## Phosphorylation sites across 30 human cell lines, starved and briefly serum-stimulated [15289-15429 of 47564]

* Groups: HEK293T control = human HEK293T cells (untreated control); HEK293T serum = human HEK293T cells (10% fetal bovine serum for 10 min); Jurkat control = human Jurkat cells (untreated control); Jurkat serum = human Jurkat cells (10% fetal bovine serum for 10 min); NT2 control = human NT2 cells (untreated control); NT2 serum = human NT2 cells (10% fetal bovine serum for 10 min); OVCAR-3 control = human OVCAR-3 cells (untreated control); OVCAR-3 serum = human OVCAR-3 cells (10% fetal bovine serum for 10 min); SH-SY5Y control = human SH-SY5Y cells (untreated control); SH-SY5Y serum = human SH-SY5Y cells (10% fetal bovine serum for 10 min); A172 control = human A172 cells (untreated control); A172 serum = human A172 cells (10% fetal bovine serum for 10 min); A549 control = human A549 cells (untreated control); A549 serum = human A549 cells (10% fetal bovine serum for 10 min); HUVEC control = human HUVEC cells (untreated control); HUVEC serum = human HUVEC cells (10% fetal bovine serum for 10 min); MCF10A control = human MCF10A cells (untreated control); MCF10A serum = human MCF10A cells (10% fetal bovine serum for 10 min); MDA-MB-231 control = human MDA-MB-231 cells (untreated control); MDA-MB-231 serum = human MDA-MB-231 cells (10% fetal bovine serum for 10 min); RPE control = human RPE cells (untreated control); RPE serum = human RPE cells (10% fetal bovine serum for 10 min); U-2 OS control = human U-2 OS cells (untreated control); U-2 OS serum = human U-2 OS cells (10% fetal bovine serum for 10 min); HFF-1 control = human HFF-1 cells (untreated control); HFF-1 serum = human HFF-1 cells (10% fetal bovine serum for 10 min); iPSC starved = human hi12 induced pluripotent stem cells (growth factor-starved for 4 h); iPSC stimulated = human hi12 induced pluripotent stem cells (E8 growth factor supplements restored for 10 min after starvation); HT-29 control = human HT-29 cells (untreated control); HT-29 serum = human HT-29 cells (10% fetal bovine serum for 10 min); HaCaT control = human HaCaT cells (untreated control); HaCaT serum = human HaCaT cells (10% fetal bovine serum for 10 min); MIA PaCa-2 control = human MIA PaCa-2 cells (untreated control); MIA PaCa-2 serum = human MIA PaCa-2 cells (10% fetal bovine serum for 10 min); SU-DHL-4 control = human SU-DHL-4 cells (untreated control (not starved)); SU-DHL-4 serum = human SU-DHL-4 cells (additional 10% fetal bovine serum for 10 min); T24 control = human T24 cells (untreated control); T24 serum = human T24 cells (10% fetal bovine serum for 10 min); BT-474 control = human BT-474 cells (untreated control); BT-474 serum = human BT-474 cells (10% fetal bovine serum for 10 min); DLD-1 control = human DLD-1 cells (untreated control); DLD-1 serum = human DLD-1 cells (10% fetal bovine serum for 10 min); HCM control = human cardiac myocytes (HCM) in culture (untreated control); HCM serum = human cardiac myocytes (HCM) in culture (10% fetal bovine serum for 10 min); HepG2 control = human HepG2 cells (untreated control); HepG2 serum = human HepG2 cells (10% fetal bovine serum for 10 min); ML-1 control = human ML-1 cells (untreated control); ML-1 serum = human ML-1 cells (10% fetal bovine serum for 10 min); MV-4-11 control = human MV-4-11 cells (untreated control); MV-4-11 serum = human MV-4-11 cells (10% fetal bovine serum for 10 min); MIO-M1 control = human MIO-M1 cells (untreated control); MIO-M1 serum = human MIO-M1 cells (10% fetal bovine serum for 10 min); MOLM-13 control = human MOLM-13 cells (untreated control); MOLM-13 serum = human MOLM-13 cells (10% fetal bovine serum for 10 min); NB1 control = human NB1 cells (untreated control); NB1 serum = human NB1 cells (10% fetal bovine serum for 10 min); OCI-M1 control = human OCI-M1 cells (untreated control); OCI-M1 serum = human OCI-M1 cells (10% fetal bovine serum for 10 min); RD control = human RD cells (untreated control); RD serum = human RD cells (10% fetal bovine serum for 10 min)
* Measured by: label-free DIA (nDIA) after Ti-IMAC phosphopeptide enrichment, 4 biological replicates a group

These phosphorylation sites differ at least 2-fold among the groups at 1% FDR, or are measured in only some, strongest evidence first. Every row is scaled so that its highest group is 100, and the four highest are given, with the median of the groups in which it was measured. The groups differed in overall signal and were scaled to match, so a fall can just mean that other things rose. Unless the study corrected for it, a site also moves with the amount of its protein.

symbol	site	protein id	name	levels
DICER1	S1142	Q9UPY3	Endoribonuclease Dicer	MV-4-11 control (100), MV-4-11 serum (84), RD control (33), OVCAR-3 serum (30), median of 36 (6)
PTPRG	S815	P23470	Receptor-type tyrosine-protein phosphatase gamma	MIO-M1 control (100), MCF10A serum (91), MCF10A control (71), HCM control (51), median of 40 (23)
RNPC3	S21	Q96LT9	RNA-binding region-containing protein 3	HepG2 serum (100), SU-DHL-4 control (95), HepG2 control (83), SU-DHL-4 serum (75), median of 58 (16)
MADD	S862	Q8WXG6	MAP kinase-activating death domain protein	NB1 serum (100), NB1 control (88), MIA PaCa-2 serum (61), BT-474 control (44), median of 40 (9)
UMPS	Y37	P11172	Uridine 5'-monophosphate synthase	SU-DHL-4 control (100), MV-4-11 serum (90), MV-4-11 control (86), SU-DHL-4 serum (78), median of 60 (14)
YRDC	S60	Q86U90	Threonylcarbamoyl-AMP synthase	Jurkat serum (100), Jurkat control (96), HEK293T control (49), OCI-M1 control (47), median of 60 (19)
DAB2	S193	P98082	Disabled homolog 2	HFF-1 control (100), A172 serum (51), HFF-1 serum (48), HUVEC serum (34), median of 18 (18)
BRWD3	S693	Q6RI45	Bromodomain and WD repeat-containing protein 3	NT2 control (100), NT2 serum (85), iPSC starved (62), iPSC stimulated (62), median of 34 (11)
PHC3	S678	Q8NDX5	Polyhomeotic-like protein 3	BT-474 serum (100), HCM serum (67), T24 serum (53), DLD-1 serum (42), median of 34 (11)
CDK5RAP3	S505	Q96JB5	CDK5 regulatory subunit-associated protein 3	MIO-M1 control (100), MIO-M1 serum (84), HCM control (75), A172 serum (70), median of 48 (11)
HCFC1	S1205	P51610	Host cell factor 1	NB1 control (100), A549 serum (99), HEK293T control (90), SU-DHL-4 control (86), median of 60 (51)
GOLGA2	S66	Q08379	Golgin subfamily A member 2	BT-474 control (100), BT-474 serum (95), OVCAR-3 serum (67), OVCAR-3 control (60), median of 30 (12)
EPS8	S787	Q12929	Epidermal growth factor receptor kinase substrate 8	RD serum (100), RD control (92), HCM serum (79), HCM control (75), median of 26 (41)
ZNF185	S453	O15231	Zinc finger protein 185	MDA-MB-231 serum (100), MDA-MB-231 control (97), HUVEC control (96), HUVEC serum (91), median of 52 (19)
CRAMP1	S75	Q96RY5	Protein cramped-like	Jurkat serum (100), Jurkat control (87), MV-4-11 control (44), NB1 control (43), median of 40 (16)
AURKB	S45	Q96GD4	Aurora kinase B	HaCaT serum (100), T24 control (84), HaCaT control (75), BT-474 serum (74), median of 20 (32)
RAB33A	S101	Q14088	Ras-related protein Rab-33A	SU-DHL-4 serum (100), SU-DHL-4 control (69), Jurkat serum (12), Jurkat control (10), median of 12 (4)
BCAR1	Y306	P56945	Breast cancer anti-estrogen resistance protein 1	HUVEC control (100), HUVEC serum (60), RPE serum (51), T24 control (31), median of 24 (11)
MAP1S	S655	Q66K74	Microtubule-associated protein 1S	iPSC starved (100), iPSC stimulated (85), A172 control (74), A172 serum (60), median of 60 (21)
MAP1S	S657	Q66K74	Microtubule-associated protein 1S	iPSC starved (100), iPSC stimulated (85), A172 control (74), A172 serum (60), median of 60 (21)
BMP2K	T1014	Q9NSY1	BMP-2-inducible protein kinase	HFF-1 control (100), HCM control (73), OCI-M1 control (69), OCI-M1 serum (62), median of 44 (20)
FAM117B	S10	Q6P1L5	Protein FAM117B	HT-29 serum (100), HT-29 control (88), Jurkat control (76), OVCAR-3 control (72), median of 60 (28)
YIPF6	S7	Q96EC8	Protein YIPF6	HaCaT control (100), HaCaT serum (92), MIA PaCa-2 serum (90), MIA PaCa-2 control (82), median of 44 (8)
BUD13	S325	Q9BRD0	BUD13 homolog	Jurkat serum (100), Jurkat control (84), NT2 serum (68), OCI-M1 serum (63), median of 60 (36)
ZNF318	S2189	Q5VUA4	Zinc finger protein 318	HepG2 serum (100), HepG2 control (83), NB1 control (74), NB1 serum (72), median of 60 (32)
ETV3	S365	P41162	ETS translocation variant 3	MCF10A serum (100), MCF10A control (64), DLD-1 serum (44), RD control (43), median of 32 (14)
LZTS2	S570	Q9BRK4	Leucine zipper putative tumor suppressor 2	OVCAR-3 serum (100), OVCAR-3 control (92), T24 control (64), RD control (47), median of 46 (15)
USB1	S36	Q9BQ65	U6 snRNA phosphodiesterase 1	NT2 serum (100), T24 control (97), MIA PaCa-2 serum (81), T24 serum (79), median of 54 (22)
FAT1	S4344	Q14517	Protocadherin Fat 1	DLD-1 control (100), DLD-1 serum (85), ML-1 control (11), ML-1 serum (10), median of 22 (3)
MPLKIP	T120	Q8TAP9	M-phase-specific PLK1-interacting protein	HaCaT control (100), HaCaT serum (95), OVCAR-3 control (80), MIO-M1 control (50), median of 48 (11)
VRK1	S342	Q99986	Serine/threonine-protein kinase VRK1	MDA-MB-231 serum (100), MDA-MB-231 control (74), HEK293T serum (71), HEK293T control (52), median of 28 (13)
PLPP3	S19	O14495	Phospholipid phosphatase 3	HCM serum (100), HCM control (84), HFF-1 control (25), iPSC starved (12), median of 24 (4)
KIF1B	T1075	O60333	Kinesin-like protein KIF1B	MDA-MB-231 control (100), MDA-MB-231 serum (91), OVCAR-3 serum (68), OVCAR-3 control (55), median of 44 (19)
SUGP2	S757	Q8IX01	SURP and G-patch domain-containing protein 2	MIA PaCa-2 serum (100), NB1 serum (96), MIA PaCa-2 control (86), SU-DHL-4 control (82), median of 58 (21)
WARS1	S4	P23381	Tryptophan--tRNA ligase, cytoplasmic	MIA PaCa-2 control (100), MIA PaCa-2 serum (89), HUVEC control (63), HFF-1 control (37), median of 60 (7)
ATXN7L3	S326	Q14CW9	Ataxin-7-like protein 3	SH-SY5Y control (100), NT2 control (67), SH-SY5Y serum (58), OVCAR-3 control (55), median of 48 (16)
STX6	S152	O43752	Syntaxin-6	MCF10A serum (100), RPE serum (53), HUVEC serum (49), NT2 serum (43), median of 58 (11)
ASH1L	S1630	Q9NR48	Histone-lysine N-methyltransferase ASH1L	NB1 serum (100), NB1 control (85), SH-SY5Y control (44), SH-SY5Y serum (41), median of 40 (6)
PCM1	Y1176	Q15154	Pericentriolar material 1 protein	MOLM-13 serum (100), MOLM-13 control (91), OCI-M1 serum (61), OCI-M1 control (57), median of 18 (16)
SETD1A	S1103	O15047	Histone-lysine N-methyltransferase SETD1A	HepG2 control (100), HepG2 serum (98), HT-29 serum (61), HT-29 control (57), median of 60 (26)
SDK2	S2026	Q58EX2	Protein sidekick-2	HEK293T control (100), U-2 OS control (86), HEK293T serum (81), U-2 OS serum (77), median of 14 (29)
KIF26B	S1084	Q2KJY2	Kinesin-like protein KIF26B	NB1 control (100), NB1 serum (92), SH-SY5Y serum (51), SH-SY5Y control (50), median of 12 (4)
AHNAK2	S3790	Q8IVF2	Protein AHNAK2	HCM control (100), HCM serum (31), HaCaT control (22), RPE control (16), median of 26 (5)
DYNC1I2	S104	Q13409	Cytoplasmic dynein 1 intermediate chain 2	HaCaT serum (100), NB1 serum (50), NB1 control (48), T24 serum (47), median of 56 (23)
PPP1R12A	S299	O14974	Protein phosphatase 1 regulatory subunit 12A	HUVEC control (100), HFF-1 control (100), HUVEC serum (93), HFF-1 serum (81), median of 60 (25)
NKTR	S866	P30414	NK-tumor recognition protein	MIO-M1 control (100), T24 serum (96), HUVEC control (76), DLD-1 serum (75), median of 34 (34)
FAM83H	S40	Q6ZRV2	Protein FAM83H	BT-474 control (100), BT-474 serum (97), HaCaT control (77), HaCaT serum (73), median of 14 (17)
SNRPA1	S197	P09661	U2 small nuclear ribonucleoprotein A'	SU-DHL-4 control (100), Jurkat control (94), HaCaT control (93), SU-DHL-4 serum (92), median of 60 (38)
ZNF521	S1179	Q96K83	Zinc finger protein 521	HCM serum (100), RD serum (67), RD control (67), HCM control (53), median of 20 (22)
SF3B2	S861	Q13435	Splicing factor 3B subunit 2	RPE serum (100), RPE control (98), HEK293T serum (94), A172 control (74), median of 60 (32)
EIF4B	S359	P23588	Eukaryotic translation initiation factor 4B	ML-1 control (100), HCM control (98), ML-1 serum (54), HCM serum (47), median of 38 (8)
ARHGAP19	S438	Q14CB8	Rho GTPase-activating protein 19	RD serum (100), HEK293T serum (93), iPSC stimulated (83), HEK293T control (82), median of 46 (23)
ADAR	S825	P55265	Double-stranded RNA-specific adenosine deaminase	HEK293T control (100), NT2 control (92), Jurkat control (87), Jurkat serum (83), median of 60 (31)
SEC16A	S1369	O15027	Protein transport protein Sec16A	HaCaT serum (100), HaCaT control (97), BT-474 serum (94), BT-474 control (85), median of 60 (19)
PLEKHA6	S455	Q9Y2H5	Pleckstrin homology domain-containing family A member 6	NB1 control (100), NB1 serum (97), SH-SY5Y serum (88), HT-29 control (86), median of 28 (24)
ZNF512	S319	Q96ME7	Zinc finger protein 512	NB1 serum (100), NB1 control (96), RD control (10), RD serum (9), median of 10 (2)
KAT7	S57	O95251	Histone acetyltransferase KAT7	NT2 control (100), HEK293T control (88), SH-SY5Y control (86), BT-474 control (78), median of 60 (27)
CEP131	S114	Q9UPN4	Centrosomal protein of 131 kDa	ML-1 serum (100), T24 serum (73), DLD-1 serum (70), U-2 OS serum (65), median of 60 (17)
TP53BP1	S280	Q12888	TP53-binding protein 1	RD control (100), RD serum (70), ML-1 control (65), MCF10A control (58), median of 52 (7)
BLM	S434	P54132	RecQ-like DNA helicase BLM	MOLM-13 serum (100), Jurkat serum (72), MOLM-13 control (63), Jurkat control (59), median of 14 (29)
PRPF31	S439	Q8WWY3	U4/U6 small nuclear ribonucleoprotein Prp31	SH-SY5Y serum (100), SH-SY5Y control (98), HEK293T serum (67), HEK293T control (60), median of 60 (29)
OGFR	T581	Q9NZT2	Opioid growth factor receptor	MDA-MB-231 serum (100), MDA-MB-231 control (76), Jurkat serum (64), U-2 OS serum (62), median of 54 (25)
LPP	T325	Q93052	Lipoma-preferred partner	HUVEC serum (100), MIO-M1 serum (82), HFF-1 serum (67), MIO-M1 control (66), median of 32 (7)
SMARCB1	S129	Q12824	SWI/SNF-related matrix-associated actin-dependent regulator of chromatin subfamily B member 1	iPSC starved (100), iPSC stimulated (82), BT-474 serum (59), U-2 OS control (58), median of 50 (28)
HGSNAT	S239	Q68CP4	Heparan-alpha-glucosaminide N-acetyltransferase	HFF-1 serum (100), HFF-1 control (80), MDA-MB-231 serum (52), HUVEC serum (50), median of 22 (31)
SMCR8	S417	Q8TEV9	Guanine nucleotide exchange protein SMCR8	NB1 serum (100), MCF10A control (96), HCM serum (92), NB1 control (77), median of 60 (35)
LDHA	S319	P00338	L-lactate dehydrogenase A chain	A549 control (100), A549 serum (91), RPE control (88), A172 control (66), median of 30 (16)
ZNRF2	S19	Q8NHG8	E3 ubiquitin-protein ligase ZNRF2	BT-474 serum (100), BT-474 control (83), RD control (75), RD serum (69), median of 26 (32)
RAB12	S220	Q6IQ22	Ras-related protein Rab-12	A172 control (100), HCM control (91), A172 serum (62), HFF-1 control (62), median of 24 (13)
NCOA4	S456	Q13772	Nuclear receptor coactivator 4	HCM control (100), HepG2 serum (50), HCM serum (37), HFF-1 serum (29), median of 32 (7)
TBC1D5	S544	Q92609	TBC1 domain family member 5	MIA PaCa-2 control (100), MIA PaCa-2 serum (87), SH-SY5Y control (86), A172 control (71), median of 56 (19)
AMOTL1	T902	Q8IY63	Angiomotin-like protein 1	RPE control (100), HFF-1 control (93), HCM control (91), HUVEC control (80), median of 40 (25)
DIAPH1	S22	O60610	Protein diaphanous homolog 1	OCI-M1 control (100), OCI-M1 serum (98), HaCaT control (76), HaCaT serum (75), median of 58 (22)
CDCA2	S756	Q69YH5	Cell division cycle-associated protein 2	MOLM-13 serum (100), MOLM-13 control (88), Jurkat control (72), Jurkat serum (71), median of 58 (28)
WDR74	S214	Q6RFH5	WD repeat-containing protein 74	OCI-M1 control (100), OCI-M1 serum (83), NT2 control (44), NT2 serum (33), median of 34 (10)
CNOT2	S391	Q9NZN8	CCR4-NOT transcription complex subunit 2	RD serum (100), RD control (70), A172 serum (48), OCI-M1 control (42), median of 14 (14)
EVI5L	S65	Q96CN4	EVI5-like protein	RPE serum (100), MIA PaCa-2 serum (75), A172 serum (74), A172 control (56), median of 36 (18)
KRI1	S628	Q8N9T8	Protein KRI1 homolog	MIA PaCa-2 serum (100), MDA-MB-231 serum (91), MCF10A serum (90), MIA PaCa-2 control (90), median of 60 (42)
SKA3	S267	Q8IX90	Spindle and kinetochore-associated protein 3	iPSC starved (100), iPSC stimulated (90), Jurkat serum (90), Jurkat control (62), median of 42 (10)
REV3L	S1130	O60673	DNA polymerase zeta catalytic subunit	HFF-1 control (100), HCM control (74), NB1 serum (66), MV-4-11 control (66), median of 44 (29)
ACIN1	S1004	Q9UKV3	Apoptotic chromatin condensation inducer in the nucleus	MCF10A control (100), SU-DHL-4 control (90), HFF-1 control (84), SU-DHL-4 serum (83), median of 60 (62)
VPS13D	S1709	Q5THJ4	Intermembrane lipid transfer protein VPS13D	BT-474 control (100), BT-474 serum (90), ML-1 serum (82), ML-1 control (81), median of 16 (53)
EYA3	S255	Q99504	Protein phosphatase EYA3	SU-DHL-4 serum (100), SU-DHL-4 control (59), NT2 control (33), DLD-1 serum (32), median of 30 (8)
PITPNM1	S373	O00562	Membrane-associated phosphatidylinositol transfer protein 1	A172 serum (100), MV-4-11 serum (66), A172 control (57), MCF10A serum (43), median of 48 (17)
MTA2	T534	O94776	Metastasis-associated protein MTA2	OCI-M1 control (100), OCI-M1 serum (86), MDA-MB-231 control (79), HaCaT serum (73), median of 60 (32)
OSR2	S140	Q8N2R0	Protein odd-skipped-related 2	HFF-1 serum (100), HFF-1 control (43), HCM serum (6), BT-474 serum (2), median of 10 (<1)
ZC3H15	S351	Q8WU90	Zinc finger CCCH domain-containing protein 15	RD serum (100), RD control (83), A172 serum (73), A172 control (59), median of 60 (22)
RBM20	S1048	Q5T481	RNA-binding protein 20	NB1 serum (100), NB1 control (80), SH-SY5Y control (63), SH-SY5Y serum (59), median of 14 (28)
PLEC	S4382	Q15149	Plectin	HFF-1 serum (100), MCF10A control (86), HFF-1 control (79), MCF10A serum (68), median of 60 (14)
NFIA	S258	Q12857	Nuclear factor 1 A-type	BT-474 control (100), BT-474 serum (89), MCF10A serum (88), MCF10A control (81), median of 42 (28)
ARHGEF7	S392	Q14155	Rho guanine nucleotide exchange factor 7	HUVEC control (100), HUVEC serum (90), SU-DHL-4 control (23), SU-DHL-4 serum (19), median of 20 (6)
CCDC61	S376	Q9Y6R9	Centrosomal protein CCDC61	SU-DHL-4 control (100), SU-DHL-4 serum (91), MOLM-13 serum (78), iPSC starved (77), median of 54 (25)
RAB7A	T40	P51149	Ras-related protein Rab-7a	HCM control (100), HCM serum (63), HFF-1 serum (45), MIO-M1 serum (30), median of 42 (10)
ZNF326	S63	Q5BKZ1	DBIRD complex subunit ZNF326	NT2 serum (100), iPSC starved (85), iPSC stimulated (77), NT2 control (75), median of 48 (32)
PDZD2	S1280	O15018	PDZ domain-containing protein 2	MCF10A control (100), NB1 control (88), MCF10A serum (80), NB1 serum (78), median of 16 (10)
TOMM34	S186	Q15785	Mitochondrial import receptor subunit TOM34	SU-DHL-4 control (100), SU-DHL-4 serum (98), T24 control (41), T24 serum (33), median of 60 (13)
MKI67	S2466	P46013	Proliferation marker protein Ki-67	HaCaT control (100), HaCaT serum (99), OCI-M1 control (73), SU-DHL-4 control (72), median of 56 (33)
CBX6	S301	O95503	Chromobox protein homolog 6	RPE control (100), T24 serum (85), ML-1 serum (85), RPE serum (80), median of 54 (24)
RPS6KC1	S423	Q96S38	Ribosomal protein S6 kinase delta-1	NB1 control (100), NB1 serum (95), MCF10A control (81), HepG2 serum (76), median of 60 (28)
HNRNPM	S468	P52272	Heterogeneous nuclear ribonucleoprotein M	MV-4-11 serum (100), MV-4-11 control (96), MOLM-13 control (56), SU-DHL-4 control (54), median of 58 (19)
CCDC86	T3	Q9H6F5	Coiled-coil domain-containing protein 86	NT2 control (100), iPSC starved (70), iPSC stimulated (65), HEK293T control (57), median of 56 (20)
MMGT1	S110	Q8N4V1	ER membrane protein complex subunit 5	T24 control (100), T24 serum (68), HEK293T control (60), HEK293T serum (51), median of 36 (23)
ATAD2B	S1347	Q9ULI0	ATPase family AAA domain-containing protein 2B	SH-SY5Y control (100), HEK293T control (87), NT2 control (81), Jurkat control (74), median of 54 (28)
KIAA0513	S73	O60268	Uncharacterized protein KIAA0513	RPE serum (100), HFF-1 serum (93), HFF-1 control (93), ML-1 serum (72), median of 10 (52)
KMT2C	S200	Q8NEZ4	Histone-lysine N-methyltransferase 2C	SU-DHL-4 control (100), SU-DHL-4 serum (87), HT-29 control (54), HT-29 serum (52), median of 60 (11)
SNAP23	S5	O00161	Synaptosomal-associated protein 23	HUVEC serum (100), HUVEC control (87), MIA PaCa-2 serum (50), MV-4-11 serum (48), median of 52 (25)
SRRM2	S1401	Q9UQ35	Serine/arginine repetitive matrix protein 2	MV-4-11 control (100), MV-4-11 serum (97), SU-DHL-4 serum (87), Jurkat control (85), median of 60 (42)
HP1BP3	T51	Q5SSJ5	Heterochromatin protein 1-binding protein 3	SU-DHL-4 control (100), T24 control (93), HT-29 serum (86), SU-DHL-4 serum (81), median of 60 (16)
IQGAP2	S396	Q13576	Ras GTPase-activating-like protein IQGAP2	NB1 control (100), NB1 serum (96), HepG2 serum (81), HepG2 control (77), median of 24 (9)
NACAD	S1068	O15069	NAC-alpha domain-containing protein 1	NB1 control (100), NB1 serum (88), A172 control (75), A172 serum (71), median of 24 (7)
ESS2	S421	Q96DF8	Splicing factor ESS-2 homolog	T24 control (100), HEK293T serum (78), Jurkat serum (75), Jurkat control (71), median of 44 (30)
HEXIM2	S76	Q96MH2	Protein HEXIM2	HepG2 control (100), HepG2 serum (95), A549 serum (62), A549 control (56), median of 60 (21)
MTMR12	S564	Q9C0I1	Myotubularin-related protein 12	HepG2 control (100), HepG2 serum (93), HFF-1 control (65), BT-474 control (65), median of 60 (28)
MAP7D1	S34	Q3KQU3	MAP7 domain-containing protein 1	A172 control (100), A172 serum (91), MIO-M1 control (83), MIO-M1 serum (72), median of 60 (24)
CDK12	S323	Q9NYV4	Cyclin-dependent kinase 12	BT-474 control (100), BT-474 serum (85), Jurkat control (55), MIA PaCa-2 control (54), median of 58 (19)
RPS13	S12	P62277	Small ribosomal subunit protein uS15	MOLM-13 serum (100), MOLM-13 control (90), MV-4-11 serum (84), MV-4-11 control (71), median of 32 (12)
RTN3	S246	O95197	Reticulon-3	NB1 serum (100), NB1 control (83), OCI-M1 serum (34), OVCAR-3 serum (31), median of 14 (21)
TDRKH	T252	Q9Y2W6	Tudor and KH domain-containing protein	NB1 control (100), NB1 serum (63), OCI-M1 serum (23), OCI-M1 control (17), median of 28 (5)
KATNIP	T1164	O60303	Katanin-interacting protein	RPE serum (100), BT-474 serum (100), HaCaT control (66), HaCaT serum (66), median of 40 (18)
MTFR1L	S41	Q9H019	Mitochondrial fission regulator 1-like	MIO-M1 serum (100), Jurkat control (48), SU-DHL-4 serum (43), Jurkat serum (39), median of 50 (10)
NEK9	S827	Q8TD19	Serine/threonine-protein kinase Nek9	RPE serum (100), DLD-1 serum (40), HFF-1 serum (39), MDA-MB-231 serum (37), median of 50 (10)
PALLD	T1163	Q8WX93	Palladin	HFF-1 control (100), HFF-1 serum (100), HCM serum (52), HCM control (47), median of 24 (8)
TOM1L2	S423	Q6ZVM7	TOM1-like protein 2	HaCaT serum (100), MCF10A serum (96), MCF10A control (79), MDA-MB-231 serum (53), median of 22 (15)
CLMN	S402	Q96JQ2	Calmin	OVCAR-3 control (100), BT-474 serum (94), OVCAR-3 serum (88), BT-474 control (72), median of 20 (15)
SIRT2	S372	Q8IXJ6	NAD-dependent protein deacetylase sirtuin-2	OVCAR-3 control (100), OVCAR-3 serum (93), RD control (60), RD serum (60), median of 48 (16)
SPIRE1	S678	Q08AE8	Protein spire homolog 1	DLD-1 control (100), ML-1 control (60), HEK293T control (56), MDA-MB-231 control (45), median of 38 (12)
NOPCHAP1	S66	Q8N5I9	NOP protein chaperone 1	iPSC stimulated (100), iPSC starved (91), DLD-1 serum (39), Jurkat serum (33), median of 48 (11)
SHROOM3	S1421	Q8TF72	Protein Shroom3	DLD-1 serum (100), ML-1 serum (42), MCF10A serum (29), OVCAR-3 serum (21), median of 18 (2)
ARHGEF2	S956	Q92974	Rho guanine nucleotide exchange factor 2	OCI-M1 serum (100), A172 serum (87), OCI-M1 control (72), RD serum (59), median of 52 (15)
PDE4DIP	T704	Q5VU43	Myomegalin	HCM serum (100), OCI-M1 control (88), OCI-M1 serum (77), HCM control (64), median of 46 (32)
CENPF	S276	P49454	Centromere protein F	MDA-MB-231 serum (100), iPSC stimulated (82), MDA-MB-231 control (79), U-2 OS serum (74), median of 50 (39)
CBX3	S132	Q13185	Chromobox protein homolog 3	SU-DHL-4 serum (100), U-2 OS serum (99), U-2 OS control (94), SH-SY5Y serum (87), median of 44 (56)
SPIRE2	S387	Q8WWL2	Protein spire homolog 2	HepG2 serum (100), HepG2 control (79), HT-29 serum (69), BT-474 control (65), median of 38 (19)
GIT1	S571	Q9Y2X7	ARF GTPase-activating protein GIT1	HUVEC control (100), NB1 serum (75), NB1 control (75), HCM control (71), median of 56 (28)
MAST2	S191	Q6P0Q8	Microtubule-associated serine/threonine-protein kinase 2	MIO-M1 control (100), NT2 control (34), A549 control (31), DLD-1 control (30), median of 36 (7)
LRFN4	S626	Q6PJG9	Leucine-rich repeat and fibronectin type-III domain-containing protein 4	MCF10A control (100), MCF10A serum (83), NB1 control (52), NB1 serum (41), median of 56 (15)
SHROOM3	S890	Q8TF72	Protein Shroom3	DLD-1 serum (100), DLD-1 control (96), RPE control (78), HFF-1 control (75), median of 40 (33)
ANXA2	Y318	P07355	Annexin A2	HFF-1 serum (100), HFF-1 control (94), ML-1 control (39), ML-1 serum (33), median of 18 (13)
CEP131	S745	Q9UPN4	Centrosomal protein of 131 kDa	NB1 control (100), NB1 serum (88), SH-SY5Y control (68), T24 control (62), median of 56 (17)
ITSN2	Y553	Q9NZM3	Intersectin-2	SU-DHL-4 serum (100), SU-DHL-4 control (97), MOLM-13 control (81), MOLM-13 serum (81), median of 46 (11)
KIF1C	S990	O43896	Kinesin-like protein KIF1C	HFF-1 serum (100), HUVEC control (72), HUVEC serum (66), HFF-1 control (61), median of 54 (13)